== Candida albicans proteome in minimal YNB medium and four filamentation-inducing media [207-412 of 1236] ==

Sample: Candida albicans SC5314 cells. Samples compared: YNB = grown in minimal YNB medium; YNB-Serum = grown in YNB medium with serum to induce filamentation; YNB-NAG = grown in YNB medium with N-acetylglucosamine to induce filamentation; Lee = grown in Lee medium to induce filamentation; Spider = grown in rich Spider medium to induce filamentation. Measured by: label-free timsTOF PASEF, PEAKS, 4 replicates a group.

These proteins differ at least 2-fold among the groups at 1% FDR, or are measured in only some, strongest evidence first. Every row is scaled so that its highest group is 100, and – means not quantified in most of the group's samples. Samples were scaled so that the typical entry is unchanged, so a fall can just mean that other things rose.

gene_name	protein_id	protein	YNB	YNB-Serum	YNB-NAG	Lee	Spider
CRH11	Q5AFA2	Crh-like protein CRH11	14	100	16	45	14
NGT1	Q5A7S4	Ngt1p	13	22	100	15	12
orf19.8997	Q59P95	Ureidoglycolate hydrolase	6	100	12	23	11
MAL2	A0A1D8PUB9	Oligo-1,6-glucosidase IMA1	15	47	13	14	100
orf19.8170	Q5A6L7	Uncharacterized protein	5	12	100	46	18
orf19.8004	A0A1D8PL00	Gamma-glutamylcyclotransferase	18	100	43	16	13
orf19.8651	Q59VP4	Nudix hydrolase domain-containing protein	22	100	42	12	14
AIF1	A0A1D8PLT0	Pyr_redox_2 domain-containing protein	17	100	10	63	20
RAX1	Q5ANJ8	Rax1p	11	60	13	100	20
CYB2	Q5AKX8	L-lactate dehydrogenase (cytochrome)	39	10	100	81	72
GCY1	Q5ADT4	Glycerol 2-dehydrogenase (NADP(+))	49	86	100	29	13
RPS30	A0A1D8PSK2	Small ribosomal subunit protein eS30	66	8	100	43	79
orf19.13410	Q5ANB5	RNA-binding domain-containing protein	89	16	58	66	100
RPL23A	A0A1D8PPT5	Large ribosomal subunit protein uL14	87	10	68	51	100
NAN1	Q5AFB9	Nan1p	87	7	77	100	47
orf19.11278	Q5A693	Mitochondrial 54S ribosomal protein YmL11	26	5	30	12	100
POT1	A0A1D8PRL6	Acetyl-CoA C-acyltransferase	100	17	46	23	17
TPI1	Q9P940	Triosephosphate isomerase	28	100	37	31	16
RCT1	A0A1D8PKD1	Rct1p	14	100	23	45	16
orf19.446.1	A0A1D8PDI1	NADH dehydrogenase [ubiquinone] 1 beta subcomplex subunit 7	10	100	20	6	8
FAS1	Q5A4W7	Fatty acid synthase subunit beta	100	18	91	77	51
HHO1	A0A1D8PR93	Histone H1	100	11	30	46	96
SIM1	Q5AKU5	Secreted beta-glucosidase SIM1	100	16	67	25	11
FTR1	A0A1D8PFV0	High-affinity iron permease	41	84	21	100	12
NSA2	Q5A2Y7	Ribosome biogenesis protein NSA2	54	29	43	15	100
orf19.13054	Q5ABT9	Methylglyoxal reductase (NADPH-dependent)	11	91	22	77	100
orf19.7499	A0A1D8PRN2	Nicotinamide-nucleotide adenylyltransferase	100	13	68	90	60
orf19.13958	Q59PS7	Glycosidase	43	77	21	100	12
orf19.9964	Q5A1X9	5'-deoxynucleotidase	15	100	18	17	16
SNO1	A0A1D8PCS7	glutaminase	15	100	25	32	11
RPF1	Q5AFD8	rRNA-binding ribosome biosynthesis protein	95	6	32	100	56
UBC4	A0A1D8PU40	E2 ubiquitin-conjugating protein	19	100	32	13	11
FES1	Q59NN8	Hsp70 nucleotide exchange factor FES1	13	100	17	16	10
OFR1	Q5A784	Ofr1p	29	100	55	34	11
orf19.6898.1	A0A1D8PQU3	L51_S25_CI-B8 domain-containing protein	23	100	24	20	15
orf19.9501	Q5A1Q0	Glucose-6-phosphate 1-epimerase	22	100	32	28	11
ICL1	Q59RB8	Isocitrate lyase	100	31	75	18	38
MCU1	Q5AKZ4	Mcu1p	12	100	17	20	12
orf19.14142	Q59RB0	DUF4261 domain-containing protein	25	100	17	18	13
UBC9	Q5A339	E2 SUMO-conjugating protein	19	100	16	34	22
LMO1	A0A1D8PR98	Lmo1p	11	100	15	19	18
orf19.4530.1	A0A1D8PCL8	AMPK1_CBM domain-containing protein	29	45	19	100	12
RPL6	A0A1D8PCX8	Large ribosomal subunit protein eL6	92	14	82	55	100
YSA1	Q5ADP5	ADP-ribose diphosphatase	64	88	100	45	16
orf19.7108	A0A1D8PQI4	Ribulose-phosphate 3-epimerase	19	100	38	35	12
RHR2	Q5A7M9	Glycerol-1-phosphatase	100	52	17	46	12
orf19.7310	A0A1D8PTW2	Meiotic sister chromatid recombination protein 1	8	100	8	18	14
orf19.12999	A0A1D8PPZ9	L-methionine (R)-S-oxide reductase	16	100	27	27	9
OYE32	A0A1D8PMP0	Oye32p	9	100	21	24	14
orf19.1336.2	A0A1D8PRB8	COX assembly mitochondrial protein	–	100	10	5	–
orf19.7304	A0A1D8PTV5	Transmembrane protein	13	27	23	72	100
TIM12	Q5AMM6	Mitochondrial import inner membrane translocase subunit	18	100	6	15	25
PRE10	A0A1D8PQW1	Proteasome core particle subunit alpha 7	94	23	100	95	77
RPS27	A0A1D8PTI7	Small ribosomal subunit protein eS27	100	15	87	55	85
orf19.12601	A0A1D8PRA8	Pyridox_oxase_2 domain-containing protein	18	100	18	12	15
ERG2	A0A1D8PCB9	C-8 sterol isomerase ERG2	8	17	23	74	100
MP65	Q59XX2	Cell surface mannoprotein MP65	85	34	100	63	9
RBT5	Q59UT4	GPI-anchored hemophore RBT5	11	17	9	100	7
THG1	A0A1D8PQL3	tRNA(His) guanylyltransferase	8	100	7	5	7
MNN4	A0A1D8PMM6		39	55	15	100	59
SOD2	Q5A8Z4	Superoxide dismutase	47	100	50	58	14
orf19.9177	A0A1D8PJF3	Kri1_C domain-containing protein	42	15	40	25	100
MET14	Q5A500	Adenylyl-sulfate kinase	37	100	15	40	11
orf19.14161	Q59T45	Putative amidotransferase	23	100	49	20	13
orf19.2638.1	A0A1D8PNN4	Uncharacterized protein	7	22	7	100	–
RPL82	A0A1D8PF11	Large ribosomal subunit protein eL8A	91	17	64	72	100
RPL40B	A0A1D8PL68	Large ribosomal subunit protein eL40	75	7	77	73	100
ASR2	A0A1D8PTU7	Asr2p	100	69	23	39	16
AEP1	A0A1D8PPI1	ATPase expression protein 1	16	100	13	18	22
GUK1	A0A1D8PNS0	guanylate kinase	28	100	37	12	15
ARD	A0A1D8PPB1	D-arabinitol 2-dehydrogenase [ribulose-forming]	21	76	43	28	100
UBA2	A0A1D8PE77	Ubiquitin-activating enzyme E1-like	8	22	7	7	100
HBR3	Q59SR4	20S-pre-rRNA D-site endonuclease NOB1	61	20	35	25	100
orf19.670.2	A0A1D8PF49	DUF1540 domain-containing protein	17	100	21	10	7
orf19.10807	Q5A937	Mitochondrial 37S ribosomal protein RSM27	74	15	72	34	100
orf19.14155	A0A1D8PMB2	Elongator subunit	69	100	57	74	6
orf19.11043	A0A1D8PHE0	Mitochondrial 37S ribosomal protein MRPS35	94	17	87	39	100
ECE1	Q07730	Extent of cell elongation protein 1	34	42	12	100	9
PUT1	A0A1D8PNH4	Proline dehydrogenase	51	15	27	68	100
orf19.10483	Q5AI87	Carboxymethylenebutenolidase	22	100	32	42	15
orf19.7061	A0A1D8PQM3	PRK domain-containing protein	11	100	9	9	10
MSB2	A0A1D8PGF8	Msb2p	8	100	24	34	17
AMS1	Q5AF38	Alpha-mannosidase	28	19	26	100	18
CGR1	P56553	Cell growth-regulated gene 1 protein	13	100	34	17	12
SAP6	Q5AC08	Secreted aspartic protease 6	6	100	5	13	7
KRE6	A0A1D8PKB6	Beta-glucan synthesis-associated protein	39	100	43	18	14
BNA7	Q59ZV4	Kynurenine formamidase	13	100	15	16	12
orf19.11168	A0A1D8PCP4	2,4-dienoyl-CoA reductase [(3E)-enoyl-CoA-producing]	42	16	100	20	18
orf19.13134	A0A1D8PQ60	CRAL-TRIO domain-containing protein	100	15	33	99	89
EVP1	A0A1D8PKU6	Integral membrane protein	10	100	7	90	19
GAL10	A0A1D8PCN0	Bifunctional UDP-glucose 4-epimerase/aldose 1-epimerase	23	47	100	21	24
orf19.13796	Q5A325	Serine C-palmitoyltransferase	16	100	19	25	23
orf19.11069	Q59Y64	RNA methylation protein	40	100	33	13	23
PST2	Q59Y37	NAD(P)H quinone oxidoreductase PST2	37	100	32	60	18
HET1	A0A1D8PPA5	Het1p	16	100	19	22	16
RPL38	A0A1D8PG16	Large ribosomal subunit protein eL38	89	15	63	50	100
RPA190	A0A1D8PEX3	DNA-directed RNA polymerase subunit	10	100	7	6	17
OSM1	Q59T35	Fumarate reductase	18	100	18	31	16
PFY1	Q5A786	Profilin	15	100	34	24	12
ILV6	A0A1D8PLB7	Acetolactate synthase regulatory subunit	32	100	27	19	9
RRP42	A0A1D8PLY1	Exosome non-catalytic core subunit	100	12	63	45	100
GON7	Q59W04	EKC/KEOPS complex subunit GON7	12	100	22	17	15
orf19.10181	A0A1D8PLT5	XPGI domain-containing protein	10	100	6	7	6
EHT1	A0A1D8PD05	Medium-chain fatty acid ethyl ester synthase/esterase	94	18	100	55	74
RAT1	Q5AMG5	5'-3' exoribonuclease 2	99	13	50	41	100
MMD1	A0A1D8PDX5	Isoleucine biosynthesis protein	25	100	28	27	18
RIB3	Q5A3V6	3,4-dihydroxy-2-butanone 4-phosphate synthase	21	100	23	24	14
PRX1	Q5A5A0	Thioredoxin peroxidase	29	100	31	30	18
RCN1	A0A1D8PPK4	Rcn1p	8	100	–	–	–
FDH3	A0A1D8PU61	S-(hydroxymethyl)glutathione dehydrogenase	35	100	57	17	27
RPL7	Q59V85	Rpl7p	65	17	40	15	100
HOM6	Q5AIA2	Homoserine dehydrogenase	38	100	50	22	18
TAF12L	A0A1D8PSN1	TFIID_20kDa domain-containing protein	33	100	19	13	23
RPL34B	A0A1D8PDZ1	Large ribosomal subunit protein eL34	38	7	56	34	100
PFK26	A0A1D8PEF9	Pfk26p	74	14	66	53	100
orf19.8222	Q59X88	NMT1 domain-containing protein	19	100	33	19	11
RPL26B	A0A1D8PCQ5	Large ribosomal subunit protein uL24	77	13	56	45	100
orf19.12483	Q5AKW1	Bola-like protein	16	100	12	23	16
HCH1	A0A1D8PPR5	Hch1p	16	100	59	25	18
AHP2	A0A1D8PR39	Ahp2p	13	100	20	33	13
orf19.8335	A0A1D8PTA6	Septicolysin	36	21	44	100	12
TRM10	Q59Q39	tRNA (guanine(9)-N1)-methyltransferase	36	100	47	16	26
RPS19A	A0A1D8PK61	Small ribosomal subunit protein eS19	71	16	51	34	100
orf19.5688	A0A1D8PMU4	Uncharacterized protein	18	100	13	37	16
MSF1	Q5AD28	phenylalanine--tRNA ligase	9	100	15	13	25
orf19.5689	A0A1D8PMT6	Coatomer subunit epsilon	85	26	89	99	100
SOL3	Q59PZ6	6-phosphogluconolactonase-like protein	49	100	60	34	14
orf19.8174	A0A1D8PSR6	Fe2OG dioxygenase domain-containing protein	28	100	27	9	–
orf19.13688	Q59N01	Uncharacterized protein	46	38	100	37	15
TIP120	Q5ADW3	Cullin-associated NEDD8-dissociated protein 1	20	100	27	25	23
FRE7	A0A1D8PTG2	Fre7p	20	26	17	32	100
TRP1	P43073	N-(5'-phosphoribosyl)anthranilate isomerase	29	100	43	13	7
COX16	Q5ACH7	Cytochrome c oxidase assembly protein COX16, mitochondrial	15	100	22	15	16
RPL20B	A0A1D8PLC9	Large ribosomal subunit protein eL20	85	17	72	41	100
ORC4	A0A1D8PNC0	Origin recognition complex subunit 4	–	100	8	9	32
orf19.7330	A0A1D8PTZ5	TENA_THI-4 domain-containing protein	17	29	16	100	35
orf19.12108	A0A1D8PLE6	Thioredoxin-like_fold domain-containing protein	20	100	27	20	18
AMO1	Q5A0M7	Amine oxidase	49	54	23	100	17
THR1	Q92209	Homoserine kinase	40	100	35	20	15
PIN3	Q5ANE7	Pin3p	16	30	31	100	32
orf19.13567	A0A1D8PTF6	Kinesin motor domain-containing protein	16	100	23	89	35
orf19.6419.1	A0A1D8PTR1	Protein ECM19	23	100	15	12	19
orf19.11620	A0A1D8PN63	ABC1 domain-containing protein	13	100	11	14	10
SNZ1	Q5AIA6	pyridoxal 5'-phosphate synthase (glutamine hydrolyzing)	16	28	30	100	29
orf19.13018	A0A1D8PQ12	Alpha-1,3-mannosyltransferase CMT1	100	9	49	80	24
LYS1	P43065	Saccharopine dehydrogenase [NAD(+), L-lysine-forming]	22	100	43	22	13
orf19.8049	A0A1D8PDJ0	FHA domain-containing protein	21	42	28	100	16
orf19.10812	Q5A932	CBM21 domain-containing protein	75	15	53	100	47
orf19.12848	Q5A7S3	Cysteine sulfinic acid decarboxylase	26	100	47	58	20
orf19.9058	Q5ALU3	COX assembly mitochondrial protein	12	100	22	12	13
YKT6	Q5AI79	Synaptobrevin homolog YKT6	23	100	22	26	17
RPL15A	Q5A6R1	Large ribosomal subunit protein eL15	77	16	72	51	100
CYB5	A0A1D8PQP7	Cyb5p	31	15	42	66	100
SET2	Q59XV0	Histone-lysine N-methyltransferase, H3 lysine-36 specific	25	16	20	17	100
orf19.8719	A0A1D8PNS9	Lactamase_B domain-containing protein	53	100	9	28	–
ALB1	Q5AFG1	Ribosome biogenesis protein ALB1	100	26	33	15	99
CRD2	A0A1D8PL78	Crd2p	39	13	100	26	69
orf19.11403	A0A1D8PNX1	Putative serine hydrolase	22	100	26	21	22
GIT2	A0A1D8PN12	Glycerophosphodiester transporter GIT2	–	–	14	100	44
NMD3	Q59PZ4	60S ribosomal export protein NMD3	97	24	71	36	100
IRR1	A0A1D8PFW4	Irr1p	55	100	49	14	26
YCP4	A0A1D8PT03	NAD(P)H quinone oxidoreductase YCP4	52	26	59	100	15
orf19.10993	A0A1D8PPT3	Cell wall protein	14	17	24	100	18
PDX1	Q5AKV6	Dihydrolipoamide dehydrogenase-binding protein of pyruvate dehydrogenase complex	100	22	78	93	30
orf19.9899	A0A1D8PTD8	Thiosulfate sulfurtransferase	32	100	56	14	17
GAD1	A0A1D8PF79	Glutamate decarboxylase	34	17	27	100	20
orf19.7182	A0A1D8PRG9	Putative tRNA acetyltransferase	60	100	61	15	41
orf19.13862	Q5AH29	Glutaredoxin domain-containing protein	26	100	15	17	17
SPE2	A0A1D8PMZ8	S-adenosylmethionine decarboxylase proenzyme	24	100	25	9	28
BEM2	Q5AGW7	Bem2p	11	100	15	43	26
PRO3	A0A1D8PKZ7	Pyrroline-5-carboxylate reductase	100	28	72	40	93
orf19.13651	A0A1D8PDR9	Ubiquitin carboxyl-terminal hydrolase	16	100	44	20	15
NCE4	Q5A5S9	Nce4p	12	100	14	13	18
YMX6	A0A1D8PQ66	NADH:ubiquinone reductase (non-electrogenic)	19	38	12	100	14
RPS13	A0A1D8PPE0	Small ribosomal subunit protein uS15	91	15	84	57	100
GDT1	A0A1D8PH63	GDT1 family protein	36	100	13	55	48
ISU1	Q5AGZ0	Iron-sulfur cluster assembly protein	19	100	22	22	11
CBP1	P31225	Corticosteroid-binding protein	20	100	25	62	48
CCS1	Q59WC0	Superoxide dismutase 1 copper chaperone	26	100	37	18	21
orf19.11463	A0A1D8PP41	Putative RNA helicase	20	84	40	100	16
TTR1	Q5ABB1	Dithiol glutaredoxin	63	50	100	53	16
SAM2	A0A1D8PF68	S-adenosylmethionine synthase	100	56	43	58	22
orf19.7196	A0A1D8PRH0	Proteinase B	40	15	25	100	93
CNH1	A0A1D8PKY1	Cnh1p	15	48	12	100	25
NPT1	A0A1D8PRI0	Nicotinate phosphoribosyltransferase	24	100	28	26	18
orf19.10860	A0A1D8PCJ0	NAD(P)-binding protein	31	11	25	100	29
RPC11	Q5A5N9	DNA-directed RNA polymerase subunit	22	67	100	23	16
ACO1	P82611	Aconitate hydratase, mitochondrial	45	100	53	19	75
NIT3	Q59WF0	Putative hydrolase	35	100	46	47	14
orf19.5201.1	A0A1D8PD97	ATP synthase F1 subunit epsilon	25	100	41	34	19
orf19.10654	Q5A0V4	ACT_7 domain-containing protein	48	10	37	100	28
PMM1	P31353	Phosphomannomutase	29	100	31	29	19
DQD1	Q59Z17	Catabolic 3-dehydroquinase	26	100	49	22	16
ARO7	Q59TS4	Chorismate mutase	26	100	14	7	11
QCR6	A0A1D8PJT8	Cytochrome b-c1 complex subunit 6, mitochondrial	13	100	32	18	17
REX2	A0A1D8PGG3	Rex2p	21	100	21	11	21
orf19.8766	A0A1D8PP95	Ubiquitin carboxyl-terminal hydrolase	78	19	70	100	76
RPL16A	Q5AB87	Large ribosomal subunit protein uL13	95	19	66	48	100
MXR1	Q5AD39	peptide-methionine (S)-S-oxide reductase	39	100	60	29	19
SOD3	A0A1D8PQH5	Superoxide dismutase	27	42	14	65	100
BET2	A0A1D8PU24	Geranylgeranyl transferase type-2 subunit beta	20	100	20	22	21
COX6	A0A1D8PH08	Cytochrome c oxidase subunit 6, mitochondrial	18	100	33	19	22
orf19.9161	A0A1D8PGP5	Succinate dehydrogenase assembly factor 4, mitochondrial	17	100	46	29	19
orf19.5693	A0A1D8PMT2	GPI-anchor transamidase subunit	8	59	–	21	100
OSM2	Q5AKX2	Fumarate reductase	100	18	46	22	27
RNR22	A0A1D8PI17	Rnr22p	93	100	29	35	24